**Phosphorylation sites in Toxoplasma gondii tachyzoites lacking RON13 or complemented with active or kinase-dead RON13**

RON13 is a kinase that lives in the rhoptry necks of Toxoplasma gondii, the secretory organelles that release the RON complex anchoring the parasite to the host cell during invasion. Its expression was knocked down by swapping its promoter for a tetracycline-repressible one in the RH ΔKu80 background. The knock-down was then complemented with either wild-type RON13 or a catalytically dead version in which an essential aspartate is replaced by alanine. Extracellular tachyzoites of the four lines were collected from human foreskin fibroblast cultures, and phosphopeptides were enriched on Ti-IMAC before label-free measurement.

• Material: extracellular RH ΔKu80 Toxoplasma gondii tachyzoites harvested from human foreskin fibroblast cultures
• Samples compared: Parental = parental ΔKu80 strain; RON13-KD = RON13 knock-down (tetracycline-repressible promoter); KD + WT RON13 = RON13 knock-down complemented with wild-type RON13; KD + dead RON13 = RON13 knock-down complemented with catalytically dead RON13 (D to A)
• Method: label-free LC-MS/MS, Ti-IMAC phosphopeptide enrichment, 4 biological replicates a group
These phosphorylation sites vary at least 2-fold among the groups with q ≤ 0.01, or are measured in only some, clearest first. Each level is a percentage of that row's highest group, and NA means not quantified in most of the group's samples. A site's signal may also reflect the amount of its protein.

gene	site	protein_name	Parental	RON13-KD	KD + WT RON13	KD + dead RON13
TGGT1_310010	S116	rhoptry neck protein RON1	100	NA	84	<1
TGGT1_201780	S764	microneme protein MIC2	74	6	100	7
TGGT1_261740	S92	Uncharacterized protein	62	7	100	8
TGGT1_243730	S85	rhoptry protein ROP9	55	11	100	9
TGGT1_232830	T760	putative vacuolar proton translocating ATPase subunit A	87	20	100	90
TGGT1_229010	S83	rhoptry neck protein RON4	66	NA	100	11
TGGT1_308090	S59	rhoptry protein ROP5	78	11	100	21

Sites on rhoptry neck proteins RON1 and RON4, on rhoptry proteins ROP9 and ROP5, and on the microneme adhesin MIC2 are high in the parental and wild-type-complemented lines. The same sites are low or not detected in both the knock-down and the kinase-dead line, which points to RON13 kinase activity rather than mere presence of the protein. A V-ATPase subunit A site behaves differently: it is reduced in the knock-down but restored by both the active and the kinase-dead RON13, so it may depend on the presence of RON13 rather than on its kinase activity.